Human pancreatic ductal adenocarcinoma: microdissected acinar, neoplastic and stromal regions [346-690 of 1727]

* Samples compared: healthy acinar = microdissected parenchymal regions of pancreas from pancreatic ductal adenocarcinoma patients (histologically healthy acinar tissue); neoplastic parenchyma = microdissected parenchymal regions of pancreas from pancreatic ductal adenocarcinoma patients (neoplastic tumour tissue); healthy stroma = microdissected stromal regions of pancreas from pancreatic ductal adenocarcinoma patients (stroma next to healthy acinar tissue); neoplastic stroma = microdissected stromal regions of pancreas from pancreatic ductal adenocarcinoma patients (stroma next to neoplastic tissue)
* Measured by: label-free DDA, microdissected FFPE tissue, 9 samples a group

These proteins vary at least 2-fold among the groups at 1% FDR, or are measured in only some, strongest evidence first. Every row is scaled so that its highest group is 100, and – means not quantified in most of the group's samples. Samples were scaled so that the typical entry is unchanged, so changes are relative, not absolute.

gene name	protein name	healthy acinar	neoplastic parenchyma	healthy stroma	neoplastic stroma
SERPING1	Plasma protease C1 inhibitor	26	20	71	100
MUC1	Mucin-1	18	100	14	22
CRAT	Carnitine O-acetyltransferase	100	20	21	23
RCSD1	CapZ-interacting protein	13	18	100	85
IRAG1	Inositol 1,4,5-triphosphate receptor associated 1	18	15	60	100
LGALS2	Galectin-2	100	10	22	11
TUBB4A	Tubulin beta-4A chain	46	15	49	100
LAMB3	Laminin subunit beta-3	17	100	48	97
HDHD3	Haloacid dehalogenase-like hydrolase domain-containing protein 3	100	67	33	13
PAPPA	Pappalysin-1	8	8	73	100
LMO7	LIM domain only protein 7	17	100	30	31
EPB41L2	Band 4.1-like protein 2	39	24	100	91
AOC3	Amine oxidase [copper-containing] 3	28	20	100	62
CA4	Carbonic anhydrase 4	100	14	11	14
SCLY	Selenocysteine lyase	100	17	16	9
WIPF1	WAS/WASL-interacting protein family member 1	13	10	56	100
APOA4	Apolipoprotein A-IV	19	23	54	100
PABPC4	Polyadenylate-binding protein 4	100	27	28	23
ICAM1	Intercellular adhesion molecule 1	29	17	100	83
TPR	Nucleoprotein TPR	28	30	100	92
COL11A1	Collagen alpha-1(XI) chain	6	18	43	100
KCTD12	BTB/POZ domain-containing protein KCTD12	37	17	78	100
IGHV3-7	Immunoglobulin heavy variable 3-7	12	36	72	100
FNBP1L	Formin-binding protein 1-like	10	7	100	47
HBB	Hemoglobin subunit beta	45	14	100	31
EPHX1	Epoxide hydrolase 1	100	20	34	33
ABLIM1	Actin-binding LIM protein 1	10	13	92	100
ANPEP	Aminopeptidase N	100	19	31	29
LDHB	L-lactate dehydrogenase B chain	98	20	100	85
A1BG	Alpha-1B-glycoprotein	33	18	97	100
RPL32	Large ribosomal subunit protein eL32	100	43	7	9
KNG1	Kininogen-1	21	18	84	100
TNXB	Tenascin-X	20	19	100	70
TOP1	DNA topoisomerase 1	67	100	42	21
MCCC1	Methylcrotonoyl-CoA carboxylase subunit alpha, mitochondrial	100	28	29	15
SSR1	Translocon-associated protein subunit alpha	100	28	36	25
MAP7D1	MAP7 domain-containing protein 1	14	38	51	100
CDK3	Cyclin-dependent kinase 3	–	12	83	100
COL21A1	Collagen alpha-1(XXI) chain	41	16	100	59
CILP	Cartilage intermediate layer protein 1	24	21	100	63
TPM4	Tropomyosin alpha-4 chain	20	32	63	100
JCHAIN	Immunoglobulin J chain	22	40	63	100
NOP58	Nucleolar protein 58	23	11	100	75
CNN3	Calponin-3	30	23	81	100
SERPINA1	Alpha-1-antitrypsin	29	25	80	100
SDE2	Splicing regulator SDE2	9	60	91	100
COLGALT1	Procollagen galactosyltransferase 1	37	26	80	100
COL5A1	Collagen alpha-1(V) chain	20	25	71	100
ADA	Adenosine deaminase	38	8	100	54
DDX6	Probable ATP-dependent RNA helicase DDX6	100	33	31	23
FHIT	Bis(5'-adenosyl)-triphosphatase	100	18	24	16
SLC38A5	Sodium-coupled neutral amino acid transporter 5	100	7	–	25
HSPA12A	Heat shock 70 kDa protein 12A	26	13	100	90
CFB	Complement factor B	29	23	98	100
BCAT1	Branched-chain-amino-acid aminotransferase, cytosolic	100	14	39	18
HSPB6	Heat shock protein beta-6	30	19	100	77
LTF	Lactotransferrin	12	32	56	100
ISYNA1	Inositol-3-phosphate synthase 1	100	20	41	12
AFAP1L2	Actin filament-associated protein 1-like 2	13	13	55	100
OCIAD2	OCIA domain-containing protein 2	8	100	8	5
JPH2	Junctophilin-2	4	100	–	–
RPL12	Large ribosomal subunit protein uL11	100	32	32	29
MGST2	Microsomal glutathione S-transferase 2	93	100	26	21
SEC61B	Protein transport protein Sec61 subunit beta	100	33	23	23
GIMAP4	GTPase IMAP family member 4	38	11	100	91
IVL	Involucrin	2	14	15	100
OAF	Out at first protein homolog	9	6	17	100
ANXA4	Annexin A4	88	100	29	24
IBA57	Iron-sulfur cluster assembly factor IBA57, mitochondrial	7	4	100	78
COMTD1	Catechol O-methyltransferase domain-containing protein 1	100	17	12	10
IGHM	Immunoglobulin heavy constant mu	14	29	100	97
GALNT3	Polypeptide N-acetylgalactosaminyltransferase 3	100	56	20	16
ASS1	Argininosuccinate synthase	17	100	14	12
RFC2	Replication factor C subunit 2	100	51	36	11
CAMP	Cathelicidin antimicrobial peptide	9	62	45	100
IL4I1	L-amino-acid oxidase	14	16	56	100
SAMHD1	Deoxynucleoside triphosphate triphosphohydrolase SAMHD1	65	23	100	66
RPL24	Large ribosomal subunit protein eL24	100	31	34	25
RARRES2	Retinoic acid receptor responder protein 2	100	9	34	24
LOX	Protein-lysine 6-oxidase	8	4	100	66
ETHE1	Persulfide dioxygenase ETHE1, mitochondrial	40	100	29	26
TTR	Transthyretin	50	18	100	84
ASPH	Aspartyl/asparaginyl beta-hydroxylase	9	82	100	78
RPL36	Large ribosomal subunit protein eL36	100	34	36	32
CCN2	CCN family member 2	8	19	24	100
CMA1	Chymase	31	11	100	31
MAT2A	S-adenosylmethionine synthase isoform type-2	100	44	30	23
CPA3	Mast cell carboxypeptidase A	26	14	100	54
KCNJ5	G protein-activated inward rectifier potassium channel 4	100	–	3	26
DAG1	Dystroglycan 1	100	22	58	41
SARM1	NAD(+) hydrolase SARM1	12	13	96	100
SLC9A1	Sodium/hydrogen exchanger 1	100	25	25	13
SERPINC1	Antithrombin-III	30	26	90	100
RPL7A	Large ribosomal subunit protein eL8	100	34	44	32
MEGF6	Multiple epidermal growth factor-like domains protein 6	15	7	66	100
IGHV5-10-1	Immunoglobulin heavy variable 5-10-1	9	16	63	100
FER1L6	Fer-1-like protein 6	15	97	97	100
P0DOX3	Immunoglobulin delta heavy chain	13	18	53	100
CYP7B1	Cytochrome P450 7B1	52	5	77	100
LTBP2	Latent-transforming growth factor beta-binding protein 2	28	18	93	100
RPL10	Large ribosomal subunit protein uL16	100	36	34	30
PNKP	Bifunctional polynucleotide phosphatase/kinase	23	16	100	89
CD5L	CD5 antigen-like	17	25	100	75
CTCF	Transcriptional repressor CTCF	3	4	100	30
FAU	Ubiquitin-like FUBI-ribosomal protein eS30 fusion protein	100	27	31	27
HBD	Hemoglobin subunit delta	37	9	100	27
L1RE1	LINE-1 retrotransposable element ORF1 protein	6	100	–	73
HDDC3	Guanosine-3',5'-bis(diphosphate) 3'-pyrophosphohydrolase MESH1	100	19	41	38
DES	Desmin	13	19	100	86
ABCD3	ATP-binding cassette sub-family D member 3	39	100	28	26
BHLHA15	Class A basic helix-loop-helix protein 15	100	18	16	14
RPLP0	Large ribosomal subunit protein uL10	100	39	41	28
PHGDH	D-3-phosphoglycerate dehydrogenase	100	8	24	21
VILL	Villin-like protein	11	100	21	24
IMPA2	Inositol monophosphatase 2	100	14	22	13
TMLHE	Trimethyllysine dioxygenase, mitochondrial	74	100	16	29
TBC1D2	TBC1 domain family member 2A	12	15	79	100
PPT1	Palmitoyl-protein thioesterase 1	74	20	100	44
PLOD2	Procollagen-lysine,2-oxoglutarate 5-dioxygenase 2	16	51	49	100
CTSG	Cathepsin G	21	17	100	82
PRG3	Proteoglycan 3	12	11	100	48
MRPL4	Large ribosomal subunit protein uL4m	100	78	15	23
FBXO21	F-box only protein 21	7	4	–	100
CTHRC1	Collagen triple helix repeat-containing protein 1	19	18	47	100
ARHGAP4	Rho GTPase-activating protein 4	15	22	100	68
ACADL	Long-chain specific acyl-CoA dehydrogenase, mitochondrial	100	15	47	75
TPM2	Tropomyosin beta chain	26	29	88	100
STOM	Stomatin	47	17	94	100
CD163	Scavenger receptor cysteine-rich type 1 protein M130	18	22	100	70
LARP1B	La-related protein 1B	100	9	–	–
KRT18	Keratin, type I cytoskeletal 18	100	68	27	19
SMC2	Structural maintenance of chromosomes protein 2	69	100	14	–
LAMC2	Laminin subunit gamma-2	15	42	30	100
CENPV	Centromere protein V	64	100	21	19
IGFBP7	Insulin-like growth factor-binding protein 7	27	14	77	100
SYNC	Syncoilin	3	100	12	8
EPHA2	Ephrin type-A receptor 2	11	65	100	–
MDH2	Malate dehydrogenase, mitochondrial	94	100	33	31
EML1	Echinoderm microtubule-associated protein-like 1	100	12	65	69
CNN2	Calponin-2	24	68	77	100
CRYAB	Alpha-crystallin B chain	53	16	100	74
ARSL	Arylsulfatase L	100	20	13	14
REPS2	RalBP1-associated Eps domain-containing protein 2	44	100	23	7
MISP	Mitotic interactor and substrate of PLK1	22	100	32	32
SIPA1L1	Signal-induced proliferation-associated 1-like protein 1	12	27	100	86
RPN2	Dolichyl-diphosphooligosaccharide--protein glycosyltransferase subunit 2	100	31	37	36
UBA52	Ubiquitin-ribosomal protein eL40 fusion protein	100	36	34	30
STK26	Serine/threonine-protein kinase 26	13	18	100	65
POLR2A	DNA-directed RNA polymerase II subunit RPB1	36	16	66	100
FDFT1	Squalene synthase	18	100	59	36
HDHD2	Haloacid dehalogenase-like hydrolase domain-containing protein 2	100	13	55	39
ANXA2	Annexin A2	28	100	65	61
ANGPTL2	Angiopoietin-related protein 2	18	11	100	69
SUCLA2	Succinate--CoA ligase [ADP-forming] subunit beta, mitochondrial	100	64	33	26
PPA1	Inorganic pyrophosphatase	52	100	26	41
EML5	Echinoderm microtubule-associated protein-like 5	100	40	38	29
SERPINF2	Alpha-2-antiplasmin	39	18	100	84
NOS1AP	Carboxyl-terminal PDZ ligand of neuronal nitric oxide synthase protein	–	6	100	–
NOC2L	Nucleolar complex protein 2 homolog	100	96	26	10
TMC5	Transmembrane channel-like protein 5	8	100	14	42
SORBS2	Sorbin and SH3 domain-containing protein 2	100	21	33	22
DCTN2	Dynactin subunit 2	100	27	56	43
TBL2	Transducin beta-like protein 2	100	27	22	25
PRORP	Mitochondrial ribonuclease P catalytic subunit	6	7	–	100
EHD2	EH domain-containing protein 2	32	17	100	70
IKBKB	Inhibitor of nuclear factor kappa-B kinase subunit beta	100	14	39	31
SND1	Staphylococcal nuclease domain-containing protein 1	45	15	74	100
TLCD3A	TLC domain-containing protein 3A	25	100	14	10
CXCL14	C-X-C motif chemokine 14	5	7	29	100
NOMO1	BOS complex subunit NOMO1	23	13	66	100
APOE	Apolipoprotein E	20	17	100	55
AIF1	Allograft inflammatory factor 1	23	10	100	67
GNPNAT1	Glucosamine 6-phosphate N-acetyltransferase	100	47	33	19
HSPH1	Heat shock protein 105 kDa	23	54	89	100
AFM	Afamin	27	26	100	96
PDLIM3	PDZ and LIM domain protein 3	30	18	93	100
COLEC12	Collectin-12	14	17	100	66
RHOC	Rho-related GTP-binding protein RhoC	100	13	25	15
HSD17B12	Very-long-chain 3-oxoacyl-CoA reductase	100	88	50	27
SLC39A14	Metal cation symporter ZIP14	100	22	24	38
ACTN1	Alpha-actinin-1	27	29	60	100
AKR7A3	Aldo-keto reductase family 7 member A3	100	40	17	24
TNIP1	TNFAIP3-interacting protein 1	15	19	85	100
ARSA	Arylsulfatase A	100	12	59	29
GCAT	2-amino-3-ketobutyrate coenzyme A ligase, mitochondrial	100	8	39	23
APOC1	Apolipoprotein C-I	17	26	100	46
MCCC2	Methylcrotonoyl-CoA carboxylase beta chain, mitochondrial	62	100	14	21
RPSA	Small ribosomal subunit protein uS2	100	38	44	35
KSR1	Kinase suppressor of Ras 1	100	32	11	–
RPS13	Small ribosomal subunit protein uS15	100	33	41	33
BST1	ADP-ribosyl cyclase/cyclic ADP-ribose hydrolase 2	20	24	97	100
AHSG	Alpha-2-HS-glycoprotein	30	30	100	96
LPCAT3	Lysophospholipid acyltransferase 5	100	72	37	26
GBP7	Guanylate-binding protein 7	16	–	72	100
SULT1E1	Sulfotransferase 1E1	8	52	100	71
IGHV3-49	Immunoglobulin heavy variable 3-49	19	6	47	100
COL12A1	Collagen alpha-1(XII) chain	18	10	51	100
HTATIP2	Protein HTATIP2	22	100	35	25
CTSE	Cathepsin E	18	100	21	35
UNC119B	Protein unc-119 homolog B	100	16	27	23
ATP12A	Potassium-transporting ATPase alpha chain 2	13	24	52	100
RPS9	Small ribosomal subunit protein uS4	100	36	33	29
RAB31	Ras-related protein Rab-31	16	17	52	100
RPL14	Large ribosomal subunit protein eL14	100	37	34	27
ACSS1	Acetyl-coenzyme A synthetase 2-like, mitochondrial	100	45	51	19
RPL35	Large ribosomal subunit protein uL29	100	42	38	29
SERPINB13	Serpin B13	9	21	20	100
PRDX4	Peroxiredoxin-4	100	27	27	37
ITGB4	Integrin beta-4	25	100	23	32
IGLV3-25	Immunoglobulin lambda variable 3-25	17	12	100	73
STT3A	Dolichyl-diphosphooligosaccharide--protein glycosyltransferase subunit STT3A	100	32	37	43
SGCE	Epsilon-sarcoglycan	15	15	90	100
ADH7	All-trans-retinol dehydrogenase [NAD(+)] ADH7	92	12	100	18
CYGB	Cytoglobin	42	13	68	100
ACSS3	Acyl-CoA synthetase short-chain family member 3, mitochondrial	100	17	53	12
ARHGAP30	Rho GTPase-activating protein 30	14	17	100	44
GALE	UDP-glucose 4-epimerase	32	100	27	29
NHSL3	NHS-like protein 3	22	57	51	100
GSTK1	Glutathione S-transferase kappa 1	40	100	26	42
PEA15	Astrocytic phosphoprotein PEA-15	25	41	72	100
C5	Complement C5	27	17	100	67
RNF31	E3 ubiquitin-protein ligase RNF31	13	10	21	100
SEPTIN11	Septin-11	36	40	100	91
FLOT2	Flotillin-2	60	100	25	24
HDLBP	Vigilin	100	28	39	31
PLEC	Plectin	30	63	86	100
GSTM2	Glutathione S-transferase Mu 2	100	21	85	84
SEC63	Translocation protein SEC63 homolog	100	29	22	42
LOXL1	Lysyl oxidase homolog 1	13	27	70	100
PARVA	Alpha-parvin	29	24	48	100
HK3	Hexokinase-3	14	20	59	100
ITGAM	Integrin alpha-M	42	14	72	100
TRIM4	E3 ubiquitin-protein ligase TRIM4	100	20	17	8
MAST3	Microtubule-associated serine/threonine-protein kinase 3	100	14	26	16
GPX2	Glutathione peroxidase 2	61	100	23	19
ABCD1	ATP-binding cassette sub-family D member 1	9	14	28	100
STX5	Syntaxin-5	100	35	21	35
MMP9	Matrix metalloproteinase-9	14	23	32	100
MFN2	Mitofusin-2	11	91	100	67
PROM1	Prominin-1	15	100	61	66
RNASE2	Non-secretory ribonuclease	11	8	100	45
LMOD1	Leiomodin-1	27	15	64	100
ENG	Endoglin	40	14	91	100
MRPL2	Large ribosomal subunit protein uL2m	73	100	20	–
STXBP1	Syntaxin-binding protein 1	86	14	100	26
SMARCC1	SWI/SNF complex subunit SMARCC1	19	100	–	–
PRKG1	cGMP-dependent protein kinase 1	37	24	65	100
SRM	Spermidine synthase	100	18	55	46
RPS23	Small ribosomal subunit protein uS12	100	46	27	27
SLC4A2	Anion exchange protein 2	21	100	11	13
PBLD	Phenazine biosynthesis-like domain-containing protein	100	21	24	28
IGLV1-51	Immunoglobulin lambda variable 1-51	18	20	71	100
PRG2	Bone marrow proteoglycan	9	8	100	85
IQGAP2	Ras GTPase-activating-like protein IQGAP2	100	73	43	26
REG3A	Regenerating islet-derived protein 3-alpha	100	11	31	13
TBC1D22A	TBC1 domain family member 22A	100	60	39	9
GPC4	Glypican-4	23	26	100	90
RPL27A	Large ribosomal subunit protein uL15	100	31	40	33
PRSS1	Serine protease 1	100	17	49	58
LMF2	Lipase maturation factor 2	100	35	19	17
S100A8	Protein S100-A8	14	36	31	100
PFDN1	Prefoldin subunit 1	100	66	25	17
PKM	Pyruvate kinase PKM	31	100	54	88
CHGA	Chromogranin-A	17	39	100	97
PTX3	Pentraxin-related protein PTX3	60	12	100	35
USO1	General vesicular transport factor p115	50	28	73	100
SSR3	Translocon-associated protein subunit gamma	100	20	32	27
RRBP1	Ribosome-binding protein 1	100	29	49	41
SRBD1	S1 RNA-binding domain-containing protein 1	100	24	27	9
CHLSN	Protein cholesin	20	24	100	100
AP1S2	AP-1 complex subunit sigma-2	80	18	100	81
ITGA1	Integrin alpha-1	28	28	69	100
RPS28	Small ribosomal subunit protein eS28	100	45	38	33
RUNX1	Runt-related transcription factor 1	10	9	14	100
APOL2	Apolipoprotein L2	18	23	100	89
NOMO2	BOS complex subunit NOMO2	100	78	35	29
CALML4	Calmodulin-like protein 4	10	26	100	86
REG3G	Regenerating islet-derived protein 3-gamma	100	13	15	–
RPS11	Small ribosomal subunit protein uS17	23	12	100	91
HABP2	Factor VII-activating protease	17	30	100	67
SDR9C7	Short-chain dehydrogenase/reductase family 9C member 7	14	19	25	100
FAM234A	Protein FAM234A	20	16	–	100
ANG	Angiogenin	21	60	100	87
MRC1	Macrophage mannose receptor 1	20	17	100	61
UFSP2	Ufm1-specific protease 2	100	39	23	15
THY1	Thy-1 membrane glycoprotein	22	14	100	58
IGLV1-47	Immunoglobulin lambda variable 1-47	18	14	42	100
HSD17B2	17-beta-hydroxysteroid dehydrogenase type 2	44	100	22	27
GSN	Gelsolin	33	41	100	98
RPS24	Small ribosomal subunit protein eS24	100	36	36	34
ZYX	Zyxin	21	27	70	100
IRF3	Interferon regulatory factor 3	9	100	–	13
CBR3	Carbonyl reductase [NADPH] 3	28	31	100	90
SARDH	Sarcosine dehydrogenase, mitochondrial	100	19	23	21
AOX1	Aldehyde oxidase	100	21	39	44
PEBP1	Phosphatidylethanolamine-binding protein 1	74	21	100	68
SFXN3	Sideroflexin-3	21	32	86	100
SUSD2	Sushi domain-containing protein 2	39	17	100	93
PDGFRB	Platelet-derived growth factor receptor beta	48	24	100	79
CLIC1	Chloride intracellular channel protein 1	29	100	46	54
FMOD	Fibromodulin	8	21	55	100
ARHGAP26	Rho GTPase-activating protein 26	13	100	–	19
HMGCL	Hydroxymethylglutaryl-CoA lyase, mitochondrial	28	100	38	9
IGHG2	Immunoglobulin heavy constant gamma 2	19	17	100	72
SDCBP2	Syntenin-2	15	100	21	52
RCN3	Reticulocalbin-3	28	26	69	100
APOD	Apolipoprotein D	23	28	99	100
NAGK	N-acetyl-D-glucosamine kinase	75	30	100	85
FABP4	Fatty acid-binding protein, adipocyte	46	13	100	51
NOM1	Nucleolar MIF4G domain-containing protein 1	14	100	–	–
IL16	Pro-interleukin-16	53	11	100	82
ACADSB	Short/branched chain specific acyl-CoA dehydrogenase, mitochondrial	100	37	38	22
ADAM9	Disintegrin and metalloproteinase domain-containing protein 9	11	100	55	51
GPALPP1	GPALPP motifs-containing protein 1	19	24	10	100
CTSS	Cathepsin S	15	100	59	35
RPS16	Small ribosomal subunit protein uS9	100	47	45	37
CHST14	Carbohydrate sulfotransferase 14	20	37	69	100
TMEM214	Transmembrane protein 214	100	25	17	11
CD38	ADP-ribosyl cyclase/cyclic ADP-ribose hydrolase 1	16	19	100	82
NBEAL1	Neurobeachin-like protein 1	16	26	100	98
POGLUT3	Protein O-glucosyltransferase 3	36	24	92	100
DAD1	Dolichyl-diphosphooligosaccharide--protein glycosyltransferase subunit DAD1	100	51	38	38
MAT1A	S-adenosylmethionine synthase isoform type-1	100	24	12	14
SNRPF	Small nuclear ribonucleoprotein F	46	100	20	19
RRAS	Ras-related protein R-Ras	37	47	99	100
SFN	14-3-3 protein sigma	10	100	35	71
RPL7	Large ribosomal subunit protein uL30	100	35	58	54
SLC25A5	ADP/ATP translocase 2	100	89	36	37
SNX18	Sorting nexin-18	31	31	100	91
CYBB	NADPH oxidase 2	33	21	100	73
ISLR	Immunoglobulin superfamily containing leucine-rich repeat protein	14	15	59	100
PTGR2	Prostaglandin reductase 2	86	100	33	22
MOCS3	Adenylyltransferase and sulfurtransferase MOCS3	35	100	13	17
MYH11	Myosin-11	22	29	68	100
MKI67	Proliferation marker protein Ki-67	15	24	87	100
RPL23A	Large ribosomal subunit protein uL23	100	46	38	37
CPZ	Carboxypeptidase Z	16	17	31	100
NADK2	NAD kinase 2, mitochondrial	100	25	26	34
MYO18A	Unconventional myosin-XVIIIa	30	19	100	95
MYL9	Myosin regulatory light polypeptide 9	28	38	95	100
EPB41L3	Band 4.1-like protein 3	29	16	100	52
MCM3	DNA replication licensing factor MCM3	24	100	38	45
CRACD	Capping protein-inhibiting regulator of actin dynamics	12	87	100	67
RPL10A	Large ribosomal subunit protein uL1	100	40	31	30
BCKDK	Branched-chain alpha-ketoacid dehydrogenase kinase	100	22	49	17